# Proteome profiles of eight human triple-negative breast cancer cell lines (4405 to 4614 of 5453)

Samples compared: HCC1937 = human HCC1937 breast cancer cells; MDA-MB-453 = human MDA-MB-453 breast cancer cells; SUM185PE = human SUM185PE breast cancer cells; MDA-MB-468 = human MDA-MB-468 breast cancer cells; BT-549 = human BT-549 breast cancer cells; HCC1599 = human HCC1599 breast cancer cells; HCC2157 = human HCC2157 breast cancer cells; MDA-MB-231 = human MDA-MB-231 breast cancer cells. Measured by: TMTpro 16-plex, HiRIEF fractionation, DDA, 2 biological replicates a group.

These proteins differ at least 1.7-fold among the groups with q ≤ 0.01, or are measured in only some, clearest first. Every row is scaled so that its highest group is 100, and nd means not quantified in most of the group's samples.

gene name,name,HCC1937,MDA-MB-453,SUM185PE,MDA-MB-468,BT-549,HCC1599,HCC2157,MDA-MB-231
CCDC120,Coiled-coil domain-containing protein 120,84,66,53,100,48,53,53,45
ZMYM3,Zinc finger MYM-type protein 3,52,90,53,67,71,69,100,52
NARS1,asparaginyl-tRNA synthetase 1,47,71,80,80,90,69,70,100
CCDC112,Coiled-coil domain-containing protein 112,57,95,49,100,72,56,63,59
MGST3,"Glutathione S-transferase 3, mitochondrial",61,58,77,53,48,100,95,55
GTPBP10,GTP-binding protein 10,56,60,53,47,65,54,100,64
URGCP,Up-regulator of cell proliferation,53,55,59,100,95,50,52,100
PEX13,Peroxisomal membrane protein PEX13,77,63,100,79,61,78,76,55
FPGS,folylpolyglutamate synthase,100,74,50,81,65,62,90,82
DNAJC11,DnaJ homolog subfamily C member 11,62,57,78,54,80,58,100,76
FBL,rRNA 2'-O-methyltransferase fibrillarin,64,60,55,58,63,100,72,55
COQ6,"coenzyme Q6, monooxygenase",60,100,83,59,56,64,85,62
SMC3,Structural maintenance of chromosomes protein 3,67,100,91,76,53,96,38,82
LIPE,Hormone-sensitive lipase,72,95,100,98,60,58,46,97
RABL3,Rab-like protein 3,63,91,97,95,84,57,100,80
GALNT12,Polypeptide N-acetylgalactosaminyltransferase 12,100,46,99,54,42,45,44,60
AKAP8L,A-kinase anchoring protein 8 like,100,62,47,57,53,57,55,58
RPAP2,Putative RNA polymerase II subunit B1 CTD phosphatase RPAP2,85,61,59,87,69,75,53,100
VPS26A,Vacuolar protein sorting-associated protein 26A,48,70,100,69,65,58,72,69
NAA60,N-alpha-acetyltransferase 60,56,95,52,61,68,100,71,57
NABP2,SOSS complex subunit B1,51,74,63,57,70,100,80,45
COASY,Bifunctional coenzyme A synthase,100,68,76,47,58,84,87,70
FH,"Fumarate hydratase, mitochondrial",78,90,67,80,59,100,83,57
VPS36,Vacuolar protein-sorting-associated protein 36,46,100,84,66,86,77,70,82
EBAG9,estrogen receptor binding site associated antigen 9,100,60,50,41,51,43,49,44
CSNK1G2,Casein kinase I isoform gamma-2,52,86,100,67,81,65,59,68
HELLS,Lymphoid-specific helicase,68,96,50,84,84,100,84,80
MIS18A,Protein Mis18-alpha,58,70,50,80,56,100,57,64
GLRX3,Glutaredoxin-3,100,55,61,59,52,74,53,58
AGTRAP,Type-1 angiotensin II receptor-associated protein,62,59,48,55,54,42,100,66
EIF2AK3,Eukaryotic translation initiation factor 2-alpha kinase 3,61,75,100,58,49,58,94,60
POGK,Pogo transposable element with KRAB domain,82,88,70,75,68,82,100,54
LTBR,lymphotoxin beta receptor,72,46,56,55,100,48,52,58
SASS6,Spindle assembly abnormal protein 6 homolog,100,71,45,77,77,77,54,65
MGME1,Mitochondrial genome maintenance exonuclease 1,78,84,61,56,75,64,100,68
ACTR1A,Alpha-centractin,61,79,98,68,100,57,74,91
CRPPA,CDP-L-ribitol pyrophosphorylase A,54,49,78,100,69,77,76,76
GSTM1,Glutathione S-transferase Mu 1,54,56,54,55,68,48,52,100
ATR,Serine/threonine-protein kinase ATR,52,57,43,62,63,100,66,67
APEH,Acylamino-acid-releasing enzyme,55,74,100,54,53,47,60,52
DAP3,Small ribosomal subunit protein mS29,57,73,58,61,56,63,100,59
ANKRD44,Serine/threonine-protein phosphatase 6 regulatory ankyrin repeat subunit B,55,81,55,91,100,67,49,80
TMEM230,Transmembrane protein 230,86,54,55,75,76,58,100,76
ATF6,activating transcription factor 6,82,55,64,74,92,99,100,98
NDUFAF5,"Arginine-hydroxylase NDUFAF5, mitochondrial",73,68,51,51,50,54,100,54
GAN,Gigaxonin,61,52,100,99,45,74,72,52
POC1B-GALNT4,POC1B-GALNT4 readthrough,58,43,50,49,57,41,42,100
MRTFA,myocardin related transcription factor A,100,68,65,95,73,67,45,44
ZNF696,Zinc finger protein 696,100,57,69,54,66,95,55,77
EOGT,EGF domain-specific O-linked N-acetylglucosamine transferase,53,61,52,54,100,55,57,78
CYB5R1,NADH-cytochrome b5 reductase 1,76,87,100,56,50,53,70,61
PACSIN2,Protein kinase C and casein kinase substrate in neurons protein 2,67,85,100,62,53,51,63,69
CTNNB1,catenin beta 1,70,38,100,68,98,61,70,58
TMED7-TICAM2,TMED7-TICAM2 readthrough,49,68,97,58,59,41,91,100
TMEM181,Transmembrane protein 181,44,58,55,48,100,62,52,62
KPNA2,karyopherin subunit alpha 2,91,100,54,64,79,88,96,86
EFCAB14,EF-hand calcium binding domain 14,67,58,100,87,56,48,76,49
CFLAR,CASP8 and FADD-like apoptosis regulator,100,71,56,62,45,67,52,81
APRT,Adenine phosphoribosyltransferase,100,69,60,65,41,58,44,47
POLRMT,"DNA-directed RNA polymerase, mitochondrial",43,44,39,47,47,67,100,54
RNF5,ring finger protein 5,77,43,81,100,95,95,47,85
ABCF1,ATP-binding cassette sub-family F member 1,54,65,62,100,65,68,41,92
CHMP3,Charged multivesicular body protein 3,88,53,100,72,41,42,66,72
DIAPH1,Protein diaphanous homolog 1,100,54,72,85,70,65,65,90
ATAD5,ATPase family AAA domain-containing protein 5,71,100,52,78,74,96,89,97
LRCH1,Leucine-rich repeat and calponin homology domain-containing protein 1,57,100,95,61,99,76,63,97
BLMH,Bleomycin hydrolase,71,64,99,58,60,87,100,87
EIF3G,Eukaryotic translation initiation factor 3 subunit G,67,58,56,100,68,61,53,74
WDR54,WD repeat-containing protein 54,42,74,68,51,95,62,59,100
SPRYD4,SPRY domain-containing protein 4,62,74,80,52,62,74,100,54
ELAC2,Zinc phosphodiesterase ELAC protein 2,49,55,51,56,74,61,100,60
STAMBP,STAM binding protein,82,83,84,81,54,100,66,95
DDX49,Probable ATP-dependent RNA helicase DDX49,54,67,58,86,57,95,100,72
UEVLD,Ubiquitin-conjugating enzyme E2 variant 3,48,100,91,54,54,55,75,72
TRUB1,Pseudouridylate synthase TRUB1,68,77,89,56,55,69,100,56
TMCO4,Transmembrane and coiled-coil domain-containing protein 4,93,100,92,64,40,71,94,85
MTHFD1L,methylenetetrahydrofolate dehydrogenase (NADP+ dependent) 1 like,59,57,58,74,100,95,81,87
TBL2,transducin beta like 2,52,77,79,56,79,63,100,88
OXNAD1,oxidoreductase NAD binding domain containing 1,62,55,83,74,74,93,100,71
WDR12,Ribosome biogenesis protein WDR12,45,52,49,45,58,72,100,62
SFXN1,Sideroflexin-1,80,55,100,51,58,58,60,60
THYN1,Thymocyte nuclear protein 1,100,55,52,62,40,42,47,74
PIN1,Peptidyl-prolyl cis-trans isomerase NIMA-interacting 1,65,62,52,100,61,53,51,56
AFG3L2,Mitochondrial inner membrane m-AAA protease component AFG3L2,66,68,57,80,58,83,100,57
SBNO2,Protein strawberry notch homolog 2,47,87,100,75,78,95,64,69
HNRNPUL2,Heterogeneous nuclear ribonucleoprotein U-like protein 2,60,78,100,86,62,57,65,62
UBE2M,NEDD8-conjugating enzyme Ubc12,100,57,63,63,79,42,48,66
TOP1MT,"DNA topoisomerase I, mitochondrial",98,69,50,86,83,100,86,68
ARAP1,"Arf-GAP with Rho-GAP domain, ANK repeat and PH domain-containing protein 1",51,85,54,75,51,55,45,100
DCAF15,DDB1- and CUL4-associated factor 15,52,69,57,84,46,100,97,67
PTGS2,Prostaglandin G/H synthase 2,100,47,58,56,56,52,48,78
TXNDC12,Thioredoxin domain-containing protein 12,68,49,70,75,100,48,41,56
CHSY1,Chondroitin sulfate synthase 1,54,63,66,65,89,72,100,66
AGPAT1,1-acyl-sn-glycerol-3-phosphate acyltransferase alpha,49,48,50,57,62,43,71,100
ABHD6,Monoacylglycerol lipase ABHD6,61,47,79,68,100,65,74,98
PDHX,"Pyruvate dehydrogenase protein X component, mitochondrial",64,68,73,87,50,66,100,59
MICAL3,[F-actin]-monooxygenase MICAL3,62,80,49,74,100,76,52,52
POLR1G,DNA-directed RNA polymerase I subunit RPA34,100,45,40,63,99,72,66,66
THTPA,Thiamine-triphosphatase,100,72,83,51,79,61,43,54
GRSF1,G-rich sequence factor 1,67,65,53,68,72,55,100,56
ARHGAP17,Rho GTPase-activating protein 17,65,78,79,54,100,68,74,100
ATP1B3,Sodium/potassium-transporting ATPase subunit beta-3,91,49,57,68,100,64,50,53
USP28,Ubiquitin carboxyl-terminal hydrolase 28,81,87,49,100,73,53,59,88
ABHD17C,Alpha/beta hydrolase domain-containing protein 17C,100,60,74,68,57,61,65,85
ARAP2,"Arf-GAP with Rho-GAP domain, ANK repeat and PH domain-containing protein 2",67,82,95,100,51,66,65,79
PPM1A,Protein phosphatase 1A,60,100,85,57,65,74,71,82
SOX8,Transcription factor SOX-8,66,72,53,65,56,100,96,55
AKTIP,AKT-interacting protein,85,87,100,87,46,63,83,53
TRMT1,tRNA (guanine(26)-N(2))-dimethyltransferase,57,57,52,100,84,78,95,70
RASA2,Ras GTPase-activating protein 2,42,57,100,61,52,68,65,64
ORC1,Origin recognition complex subunit 1,67,100,56,78,89,90,86,63
NHSL3,NHS-like protein 3,100,67,61,76,53,51,46,46
MAP2K4,Dual specificity mitogen-activated protein kinase kinase 4,75,59,100,62,74,52,56,78
BBS1,BBSome complex member BBS1,74,92,46,77,68,69,68,100
UBASH3B,Ubiquitin-associated and SH3 domain-containing protein B,71,44,70,100,96,77,88,94
TIFA,TRAF-interacting protein with FHA domain-containing protein A,85,78,55,70,84,99,100,88
SMYD2,N-lysine methyltransferase SMYD2,51,81,60,89,63,90,100,69
CHN1,N-chimaerin,66,61,75,62,100,84,51,81
SURF1,Surfeit locus protein 1,72,80,100,60,52,67,77,85
PITPNM3,Membrane-associated phosphatidylinositol transfer protein 3,92,56,100,81,60,69,51,97
GRPEL1,"GrpE protein homolog 1, mitochondrial",84,40,70,60,74,90,100,59
ZNF280D,Zinc finger protein 280D,44,100,66,52,49,57,49,48
OGFR,Opioid growth factor receptor,69,64,47,47,54,100,70,56
ATF6B,Cyclic AMP-dependent transcription factor ATF-6 beta,74,66,56,76,74,54,61,100
TNIP2,TNFAIP3-interacting protein 2,100,55,46,74,74,56,59,58
TMX1,Thioredoxin-related transmembrane protein 1,99,94,91,65,100,54,67,90
ESCO2,N-acetyltransferase ESCO2,73,92,51,78,100,75,67,70
ASAP3,"Arf-GAP with SH3 domain, ANK repeat and PH domain-containing protein 3",85,65,83,49,52,100,69,72
FAM210A,family with sequence similarity 210 member A,100,54,57,99,92,56,79,75
MCOLN1,mucolipin TRP cation channel 1,68,75,71,48,100,72,86,55
USP39,ubiquitin specific peptidase 39,58,82,57,60,50,68,100,64
ZBTB21,Zinc finger and BTB domain-containing protein 21,56,68,100,71,80,100,73,62
PAXBP1,PAX3- and PAX7-binding protein 1,56,84,76,80,72,100,87,72
EXPH5,Exophilin-5,76,100,78,94,49,77,84,75
ADPRS,ADP-ribosylhydrolase ARH3,62,75,59,100,80,54,73,69
RGL2,Ral guanine nucleotide dissociation stimulator-like 2,61,95,73,70,63,57,58,100
KCTD17,potassium channel tetramerization domain containing 17,93,58,89,49,100,61,91,79
DYNC2H1,Cytoplasmic dynein 2 heavy chain 1,46,99,41,44,57,53,76,100
SNX5,Sorting nexin-5,67,100,73,73,53,57,82,59
AEN,Apoptosis-enhancing nuclease,54,88,79,100,84,70,78,94
GRN,Progranulin,100,40,49,49,61,60,70,79
PPM1F,Protein phosphatase 1F,54,62,86,55,72,55,57,100
PHIP,PH-interacting protein,63,99,79,75,45,100,41,56
LMAN2L,VIP36-like protein,100,82,53,72,78,95,91,90
NPRL3,"NPR3 like, GATOR1 complex subunit",59,100,70,54,72,79,97,66
AGPAT5,1-acyl-sn-glycerol-3-phosphate acyltransferase epsilon,41,40,66,63,97,54,100,58
KLHDC8B,Kelch domain-containing protein 8B,91,57,53,88,95,100,93,62
ACOT13,Acyl-coenzyme A thioesterase 13,71,44,68,100,82,78,61,63
SH3D21,SH3 domain-containing protein 21,80,100,93,70,67,45,52,41
FAM199X,Protein FAM199X,100,84,61,81,66,66,40,53
MTM1,myotubularin 1,47,83,100,94,86,67,96,72
SGO1,Shugoshin 1,95,63,47,54,82,100,44,76
MTHFS,5-formyltetrahydrofolate cyclo-ligase,100,49,70,62,42,55,43,41
MYO5C,Unconventional myosin-Vc,76,89,100,58,41,79,40,51
PCCA,"Propionyl-CoA carboxylase alpha chain, mitochondrial",87,98,87,100,74,88,42,68
ZBTB7A,Zinc finger and BTB domain-containing protein 7A,95,97,100,73,52,70,93,71
RFC1,Replication factor C subunit 1,68,77,52,72,100,97,73,76
SMURF1,E3 ubiquitin-protein ligase SMURF1,84,56,65,90,94,57,81,100
SH3BP4,SH3 domain-binding protein 4,49,100,57,79,56,67,80,81
DHX34,Probable ATP-dependent RNA helicase DHX34,47,67,52,58,82,81,100,65
GPHN,Gephyrin,53,100,62,51,67,77,67,74
TANK,TRAF family member-associated NF-kappa-B activator,89,62,75,100,54,60,40,64
ARMT1,Damage-control phosphatase ARMT1,56,83,100,81,79,63,53,88
KRAS,GTPase KRas,100,50,99,72,70,71,55,61
NAPEPLD,N-acyl-phosphatidylethanolamine-hydrolyzing phospholipase D,100,75,95,52,94,74,97,86
MRM3,"rRNA methyltransferase 3, mitochondrial",85,50,55,71,100,57,88,72
ZNF250,Zinc finger protein 250,100,72,79,50,73,68,66,49
REEP3,Receptor expression-enhancing protein 3,48,81,75,67,61,56,57,100
ACVR2A,Activin receptor type-2A,63,61,61,56,100,65,79,66
C11orf68,UPF0696 protein C11orf68,77,59,51,62,76,67,59,100
NUDT22,Uridine diphosphate glucose pyrophosphatase NUDT22,100,70,57,74,86,63,56,94
SMAD1,Mothers against decapentaplegic homolog 1,56,73,100,69,97,81,79,59
GABPB1,GA-binding protein subunit beta-1,75,72,72,71,52,100,60,63
LSM1,U6 snRNA-associated Sm-like protein LSm1,76,54,63,51,100,71,46,49
PDCD10,programmed cell death 10,100,46,63,63,47,52,47,54
TASOR2,Protein TASOR 2,52,64,73,58,60,91,100,58
MRPS9,Small ribosomal subunit protein uS9m,63,65,65,62,55,67,100,58
LAMA2,laminin subunit alpha 2,76,60,48,80,65,69,100,60
NR2C2AP,Nuclear receptor 2C2-associated protein,51,49,55,63,48,50,100,49
RETREG3,Reticulophagy regulator 3,47,56,62,69,50,76,47,100
ODC1,Ornithine decarboxylase,68,63,52,93,81,100,76,69
CDC6,Cell division control protein 6 homolog,71,65,49,68,69,97,66,100
VAMP3,Vesicle-associated membrane protein 3,86,49,70,67,100,49,47,92
ABCB6,ATP-binding cassette sub-family B member 6,48,69,95,84,58,100,90,50
PANK3,Pantothenate kinase 3,47,50,100,60,84,50,69,66
NUDCD3,NudC domain-containing protein 3,70,67,73,93,100,59,56,91
KANSL3,KAT8 regulatory NSL complex subunit 3,53,70,51,55,55,100,58,55
TRDMT1,tRNA aspartic acid methyltransferase 1,58,51,89,55,82,70,100,83
COQ3,"Ubiquinone biosynthesis O-methyltransferase, mitochondrial",56,73,82,70,61,74,100,72
MTMR6,"Phosphatidylinositol-3,5-bisphosphate 3-phosphatase MTMR6",53,55,52,62,100,53,62,65
CHKA,Choline kinase alpha,75,90,52,100,59,74,85,88
CCSER1,coiled-coil serine rich protein 1,47,58,100,91,48,59,60,49
STX18,Syntaxin-18,68,84,84,61,76,79,57,100
POLH,DNA polymerase eta,66,93,53,92,86,100,99,83
AGTPBP1,Cytosolic carboxypeptidase 1,65,54,74,55,95,93,100,93
MLF2,Myeloid leukemia factor 2,93,51,100,61,80,57,59,50
FOXP4,Forkhead box protein P4,65,75,100,64,50,65,81,69
PGP,Glycerol-3-phosphate phosphatase,64,100,53,54,55,44,45,52
NFE2L1,"nuclear factor, erythroid 2 like 1",95,57,90,57,100,74,94,71
WDR73,Integrator complex assembly factor WDR73,49,67,67,67,89,96,100,84
TET3,tet methylcytosine dioxygenase 3,80,98,100,65,56,88,62,55
VMP1,Vacuole membrane protein 1,46,100,50,46,40,55,57,66
SPDL1,Protein Spindly,82,60,42,88,100,64,70,84
PNPLA8,Calcium-independent phospholipase A2-gamma,78,54,62,76,82,62,89,100
NCOR1,Nuclear receptor corepressor 1,72,100,70,59,57,74,48,67
NTMT1,N-terminal Xaa-Pro-Lys N-methyltransferase 1,83,48,61,54,100,59,81,64
CAPN15,Calpain-15,51,59,74,54,54,58,100,61
GALNT2,Polypeptide N-acetylgalactosaminyltransferase 2,65,56,44,47,100,60,54,73
ASPH,Aspartyl/asparaginyl beta-hydroxylase,63,100,45,52,65,69,63,69
RABGAP1L,RAB GTPase activating protein 1 like,100,53,74,82,96,82,68,75